# Plasmodium falciparum early gametocytes in human red blood cells: wild type versus GD1 knockout at days 3 and 5 (rows 1–98 of 592)

Plasmodium falciparum parasites were induced to form gametocytes, the sexual stages that transmit malaria to mosquitoes, in cultured human red blood cells, and whole infected cells were sampled on days 3 and 5 of development. GD1 is a ZFP36-family RNA-binding protein that holds transcripts needed for gametocyte development in a translationally repressed state. It is a substrate of the parasite GID/CTLH E3 ubiquitin ligase, which tunes its level. The GD1 knockout parasites are compared with wild type at both time points.

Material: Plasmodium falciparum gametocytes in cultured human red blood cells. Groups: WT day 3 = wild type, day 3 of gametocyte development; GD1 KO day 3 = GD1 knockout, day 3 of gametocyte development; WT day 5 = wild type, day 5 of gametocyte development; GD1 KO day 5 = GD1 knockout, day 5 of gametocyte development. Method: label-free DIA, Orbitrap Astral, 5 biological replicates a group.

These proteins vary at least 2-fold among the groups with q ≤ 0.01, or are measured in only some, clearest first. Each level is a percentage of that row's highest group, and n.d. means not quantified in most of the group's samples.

- PF3D7_0801400, Uncharacterized protein | WT day 3 = 20, GD1 KO day 3 = 1, WT day 5 = 100, GD1 KO day 5 = 8
- PF3D7_1438800, OST-HTH associated domain protein, putative | WT day 3 = 27, GD1 KO day 3 = <1, WT day 5 = 100, GD1 KO day 5 = 4
- PFS230, Gametocyte surface protein P230 | WT day 3 = 24, GD1 KO day 3 = 4, WT day 5 = 100, GD1 KO day 5 = 13
- PF3D7_1431100, PhIL1 interacting protein PIP2 | WT day 3 = 27, GD1 KO day 3 = 4, WT day 5 = 100, GD1 KO day 5 = 17
- PF3D7_1430800, PhIL1 interacting protein PIP3 | WT day 3 = 29, GD1 KO day 3 = 5, WT day 5 = 100, GD1 KO day 5 = 18
- PF3D7_1250100, Osmiophilic body protein G377 | WT day 3 = 28, GD1 KO day 3 = 3, WT day 5 = 100, GD1 KO day 5 = 7
- PF3D7_1426500, ABC transporter G family member 2 | WT day 3 = 27, GD1 KO day 3 = 5, WT day 5 = 100, GD1 KO day 5 = 11
- PF3D7_0927200, Zinc finger protein, putative | WT day 3 = 69, GD1 KO day 3 = 4, WT day 5 = 100, GD1 KO day 5 = 4
- PF3D7_1407000, LCCL/lectin adhesive-like protein 1 | WT day 3 = 12, GD1 KO day 3 = 4, WT day 5 = 100, GD1 KO day 5 = 33
- PF3D7_0109100, LCCL domain-containing protein | WT day 3 = 17, GD1 KO day 3 = 5, WT day 5 = 100, GD1 KO day 5 = 27
- PF45/48, Gametocyte surface protein P45/48 | WT day 3 = 37, GD1 KO day 3 = 9, WT day 5 = 100, GD1 KO day 5 = 16
- PF3D7_1449000, Gamete egress and sporozoite traversal protein, putative | WT day 3 = 32, GD1 KO day 3 = 4, WT day 5 = 100, GD1 KO day 5 = 5
- PF3D7_0513700, Secreted ookinete protein, putative | WT day 3 = 25, GD1 KO day 3 = 9, WT day 5 = 100, GD1 KO day 5 = 13
- PIMMS43, Ookinete surface protein PIMMS43 | WT day 3 = 9, GD1 KO day 3 = 8, WT day 5 = 100, GD1 KO day 5 = 11
- PF3D7_1234400, Microgamete surface protein MiGS, putative | WT day 3 = 17, GD1 KO day 3 = 6, WT day 5 = 100, GD1 KO day 5 = 26
- PF3D7_1216700, Perforin-like protein 2 | WT day 3 = 32, GD1 KO day 3 = 4, WT day 5 = 100, GD1 KO day 5 = 9
- PF3D7_0510300, Stripes inner membrane complex protein, putative | WT day 3 = 48, GD1 KO day 3 = 9, WT day 5 = 100, GD1 KO day 5 = 24
- PF3D7_1451600, LCCL domain-containing protein | WT day 3 = 12, GD1 KO day 3 = 3, WT day 5 = 100, GD1 KO day 5 = 17
- PF3D7_1327300, Uncharacterized protein | WT day 3 = 37, GD1 KO day 3 = 13, WT day 5 = 100, GD1 KO day 5 = 24
- PF3D7_1306500, MORN repeat protein, putative | WT day 3 = 30, GD1 KO day 3 = 12, WT day 5 = 100, GD1 KO day 5 = 17
- PF3D7_0320400, Oocyst capsule protein Cap380 | WT day 3 = 10, GD1 KO day 3 = 6, WT day 5 = 100, GD1 KO day 5 = 10
- PF3D7_0307300, Microtubule-associated protein RP/EB family, putative | WT day 3 = 28, GD1 KO day 3 = 12, WT day 5 = 100, GD1 KO day 5 = 32
- PF3D7_1475500, LCCL domain-containing protein | WT day 3 = 19, GD1 KO day 3 = 10, WT day 5 = 100, GD1 KO day 5 = 33
- PF3D7_0608600, Uncharacterized protein | WT day 3 = 24, GD1 KO day 3 = 9, WT day 5 = 100, GD1 KO day 5 = 32
- PF3D7_0907500, Stripes inner membrane complex protein | WT day 3 = 41, GD1 KO day 3 = 10, WT day 5 = 100, GD1 KO day 5 = 24
- PF3D7_1339000, Uncharacterized protein | WT day 3 = 30, GD1 KO day 3 = 6, WT day 5 = 100, GD1 KO day 5 = 18
- PF3D7_0309100, Uncharacterized protein | WT day 3 = 56, GD1 KO day 3 = 6, WT day 5 = 100, GD1 KO day 5 = 29
- PF3D7_1108100, Uncharacterized protein | WT day 3 = 26, GD1 KO day 3 = 10, WT day 5 = 100, GD1 KO day 5 = 24
- PF3D7_1131600, Kelch domain-containing protein, putative | WT day 3 = 65, GD1 KO day 3 = 15, WT day 5 = 100, GD1 KO day 5 = 24
- PF3D7_0313600, Uncharacterized protein | WT day 3 = 27, GD1 KO day 3 = 7, WT day 5 = 100, GD1 KO day 5 = 12
- PF3D7_0825900, Uncharacterized protein | WT day 3 = 45, GD1 KO day 3 = 13, WT day 5 = 100, GD1 KO day 5 = 21
- PF3D7_1413200, Sperm-specific protein Don juan | WT day 3 = 26, GD1 KO day 3 = 11, WT day 5 = 100, GD1 KO day 5 = 30
- PF3D7_1319000, Uncharacterized protein | WT day 3 = 29, GD1 KO day 3 = 9, WT day 5 = 100, GD1 KO day 5 = 23
- PF3D7_1011000, Inner membrane complex sub-compartment protein 1 | WT day 3 = 38, GD1 KO day 3 = 11, WT day 5 = 100, GD1 KO day 5 = 23
- PF3D7_1355600, PhIL1 interacting protein PIP1 | WT day 3 = 40, GD1 KO day 3 = 14, WT day 5 = 100, GD1 KO day 5 = 29
- PF3D7_1466600, Enkurin domain-containing protein, putative | WT day 3 = 17, GD1 KO day 3 = 6, WT day 5 = 100, GD1 KO day 5 = 18
- PF3D7_1215100, SUN domain-containing protein, putative | WT day 3 = 46, GD1 KO day 3 = 18, WT day 5 = 100, GD1 KO day 5 = 24
- PF3D7_1128300, ATP-dependent 6-phosphofructokinase | WT day 3 = 27, GD1 KO day 3 = 7, WT day 5 = 100, GD1 KO day 5 = 12
- PF3D7_0805100, Uncharacterized protein | WT day 3 = 43, GD1 KO day 3 = 17, WT day 5 = 100, GD1 KO day 5 = 19
- PF3D7_1245600, Kinesin, putative | WT day 3 = 28, GD1 KO day 3 = 10, WT day 5 = 100, GD1 KO day 5 = 27
- PF3D7_0408200, Uncharacterized protein | WT day 3 = 22, GD1 KO day 3 = 13, WT day 5 = 100, GD1 KO day 5 = 19
- PF3D7_1348800, E1-E2 ATPase, putative | WT day 3 = 33, GD1 KO day 3 = 14, WT day 5 = 100, GD1 KO day 5 = 19
- PF3D7_0602000, Zinc finger protein, putative | WT day 3 = 42, GD1 KO day 3 = 17, WT day 5 = 100, GD1 KO day 5 = 19
- PF3D7_1329700, Apicoplast calcium binding protein 1 | WT day 3 = 46, GD1 KO day 3 = 14, WT day 5 = 100, GD1 KO day 5 = 18
- PF3D7_0603900, Uncharacterized protein | WT day 3 = 29, GD1 KO day 3 = 15, WT day 5 = 100, GD1 KO day 5 = 29
- PF3D7_0619300, Uncharacterized protein | WT day 3 = 31, GD1 KO day 3 = 15, WT day 5 = 100, GD1 KO day 5 = 23
- MCA3, Metacaspase-3 | WT day 3 = 35, GD1 KO day 3 = 19, WT day 5 = 100, GD1 KO day 5 = 32
- PF3D7_1358600, Zinc finger protein, putative | WT day 3 = 52, GD1 KO day 3 = 14, WT day 5 = 100, GD1 KO day 5 = 21
- PF3D7_1103800, CCR4-NOT transcription complex subunit 1, putative | WT day 3 = 46, GD1 KO day 3 = 21, WT day 5 = 100, GD1 KO day 5 = 21
- PF3D7_0829600, Early transcribed membrane protein 8 | WT day 3 = 29, GD1 KO day 3 = 14, WT day 5 = 100, GD1 KO day 5 = 22
- PF3D7_1011500, Uncharacterized protein | WT day 3 = 30, GD1 KO day 3 = 18, WT day 5 = 100, GD1 KO day 5 = 30
- PF3D7_0109000, Photosensitized INA-labeled protein PHIL1 | WT day 3 = 41, GD1 KO day 3 = 18, WT day 5 = 100, GD1 KO day 5 = 30
- PF3D7_0115100, Plasmodium RESA N-terminal domain-containing protein | WT day 3 = 25, GD1 KO day 3 = 14, WT day 5 = 100, GD1 KO day 5 = 29
- PF3D7_0933100, Uncharacterized protein | WT day 3 = 32, GD1 KO day 3 = 8, WT day 5 = 100, GD1 KO day 5 = 25
- PF3D7_0502500, Uncharacterized protein | WT day 3 = 19, GD1 KO day 3 = 14, WT day 5 = 100, GD1 KO day 5 = 24
- PF3D7_1403800, Nuclear formin-like protein MISFIT, putative | WT day 3 = 34, GD1 KO day 3 = 20, WT day 5 = 100, GD1 KO day 5 = 37
- PF3D7_0924600, Uncharacterized protein | WT day 3 = 36, GD1 KO day 3 = 17, WT day 5 = 100, GD1 KO day 5 = 41
- PF3D7_0918400, EGF-like domain-containing protein | WT day 3 = 29, GD1 KO day 3 = 13, WT day 5 = 100, GD1 KO day 5 = 35
- PF3D7_0515600, Uncharacterized protein | WT day 3 = 40, GD1 KO day 3 = 14, WT day 5 = 100, GD1 KO day 5 = 19
- PF3D7_0521900, Uncharacterized protein | WT day 3 = 38, GD1 KO day 3 = 13, WT day 5 = 100, GD1 KO day 5 = 25
- PF3D7_1455800, LCCL domain-containing protein | WT day 3 = 20, GD1 KO day 3 = 20, WT day 5 = 100, GD1 KO day 5 = 68
- PF3D7_1348400, Uncharacterized protein | WT day 3 = 31, GD1 KO day 3 = 20, WT day 5 = 100, GD1 KO day 5 = 29
- PF3D7_1345000, RING-type domain-containing protein | WT day 3 = 13, GD1 KO day 3 = n.d., WT day 5 = 100, GD1 KO day 5 = 6
- PF3D7_0522900, Zinc finger protein, putative | WT day 3 = 44, GD1 KO day 3 = 19, WT day 5 = 100, GD1 KO day 5 = 34
- PF3D7_1038400, Gametocyte-specific protein | WT day 3 = 41, GD1 KO day 3 = 17, WT day 5 = 100, GD1 KO day 5 = 53
- PF3D7_0320800, RNA helicase | WT day 3 = 58, GD1 KO day 3 = 25, WT day 5 = 100, GD1 KO day 5 = 23
- PF3D7_1023700, Uncharacterized protein | WT day 3 = 29, GD1 KO day 3 = 12, WT day 5 = 100, GD1 KO day 5 = 18
- PF3D7_1031000, Ookinete surface protein P25 | WT day 3 = 35, GD1 KO day 3 = 23, WT day 5 = 100, GD1 KO day 5 = 46
- PF3D7_1416600, Uncharacterized protein | WT day 3 = 46, GD1 KO day 3 = 21, WT day 5 = 100, GD1 KO day 5 = 40
- PF3D7_0607200, RING zinc finger protein, putative | WT day 3 = 29, GD1 KO day 3 = 20, WT day 5 = 100, GD1 KO day 5 = 30
- PF3D7_0518700, mRNA-binding protein PUF1 | WT day 3 = 40, GD1 KO day 3 = 24, WT day 5 = 100, GD1 KO day 5 = 34
- PF3D7_0719200, non-specific serine/threonine protein kinase | WT day 3 = 43, GD1 KO day 3 = 14, WT day 5 = 100, GD1 KO day 5 = 25
- PF3D7_1140500, Myosin K, putative | WT day 3 = 34, GD1 KO day 3 = 19, WT day 5 = 100, GD1 KO day 5 = 44
- PDEalpha, cGMP-specific 3',5'-cyclic phosphodiesterase alpha | WT day 3 = 34, GD1 KO day 3 = 23, WT day 5 = 100, GD1 KO day 5 = 34
- PF3D7_1418300, Calmodulin, putative | WT day 3 = 19, GD1 KO day 3 = 11, WT day 5 = 100, GD1 KO day 5 = 19
- PF3D7_1363800, Nuclear fusion protein, putative | WT day 3 = 22, GD1 KO day 3 = 13, WT day 5 = 100, GD1 KO day 5 = 25
- GAP45, Glideosome-associated protein 45 | WT day 3 = 52, GD1 KO day 3 = 27, WT day 5 = 100, GD1 KO day 5 = 38
- PF3D7_1324600, Uncharacterized protein | WT day 3 = 40, GD1 KO day 3 = 25, WT day 5 = 100, GD1 KO day 5 = 35
- PF3D7_0922900, 3-oxoacyl-[acyl-carrier-protein] reductase | WT day 3 = 25, GD1 KO day 3 = 62, WT day 5 = 28, GD1 KO day 5 = 100
- PF3D7_1345600, Inner membrane complex protein | WT day 3 = 45, GD1 KO day 3 = 19, WT day 5 = 100, GD1 KO day 5 = 31
- PF3D7_0409500, NAD(P)-binding protein, putative | WT day 3 = 50, GD1 KO day 3 = 28, WT day 5 = 100, GD1 KO day 5 = 42
- PF3D7_0924000, Patatin-like phospholipase, putative | WT day 3 = 53, GD1 KO day 3 = 29, WT day 5 = 100, GD1 KO day 5 = 47
- PF3D7_1121800, Peptidase M16, putative | WT day 3 = 31, GD1 KO day 3 = 27, WT day 5 = 100, GD1 KO day 5 = 73
- PF3D7_0916000, Major facilitator superfamily domain-containing protein, putative | WT day 3 = 43, GD1 KO day 3 = 26, WT day 5 = 100, GD1 KO day 5 = 41
- PF3D7_0205100, Uncharacterized protein | WT day 3 = 59, GD1 KO day 3 = 30, WT day 5 = 100, GD1 KO day 5 = 51
- PF3D7_1124500, Pyruvate dehydrogenase E1 component subunit alpha | WT day 3 = 40, GD1 KO day 3 = 100, WT day 5 = 28, GD1 KO day 5 = 80
- PF3D7_0619700, F-box domain-containing protein | WT day 3 = 45, GD1 KO day 3 = 27, WT day 5 = 100, GD1 KO day 5 = 48
- PF3D7_1234700, Upregulated in late gametocytes ULG8 | WT day 3 = 41, GD1 KO day 3 = 100, WT day 5 = 27, GD1 KO day 5 = 90
- PF3D7_0809700, RuvB-like helicase | WT day 3 = 47, GD1 KO day 3 = 20, WT day 5 = 100, GD1 KO day 5 = 29
- PF3D7_0311000, Uncharacterized protein | WT day 3 = n.d., GD1 KO day 3 = n.d., WT day 5 = 100, GD1 KO day 5 = 8
- PF3D7_0824000, Uncharacterized protein | WT day 3 = 20, GD1 KO day 3 = 15, WT day 5 = 100, GD1 KO day 5 = 17
- PF3D7_1359500, Uncharacterized protein | WT day 3 = n.d., GD1 KO day 3 = 4, WT day 5 = 100, GD1 KO day 5 = 31
- PF3D7_0721700, Secreted ookinete protein, putative | WT day 3 = 76, GD1 KO day 3 = 27, WT day 5 = 100, GD1 KO day 5 = 46
- PF3D7_1456400, Uncharacterized protein | WT day 3 = 39, GD1 KO day 3 = 25, WT day 5 = 100, GD1 KO day 5 = 34
- PF3D7_0507600, Protein CAF40, putative | WT day 3 = 53, GD1 KO day 3 = 32, WT day 5 = 100, GD1 KO day 5 = 31
- PF3D7_1319800, Uncharacterized protein | WT day 3 = 63, GD1 KO day 3 = 32, WT day 5 = 100, GD1 KO day 5 = 64
- PF3D7_1406800, Glideosome associated protein with multiple membrane spans 3 | WT day 3 = 44, GD1 KO day 3 = 27, WT day 5 = 100, GD1 KO day 5 = 39
- PF3D7_1003400, Uncharacterized protein | WT day 3 = 57, GD1 KO day 3 = 30, WT day 5 = 100, GD1 KO day 5 = 46

Many of the proteins that peak in wild type at day 5 are sexual-stage and transmission proteins, including P230, P45/48, the osmiophilic body protein G377, PIMMS43, Cap380 and several LCCL-domain proteins. In the knockout these stay far below the wild-type day 5 level. At day 3 they are low in both lines. The knockout is a single engineered line, so some differences may reflect the clone as well as the loss of GD1.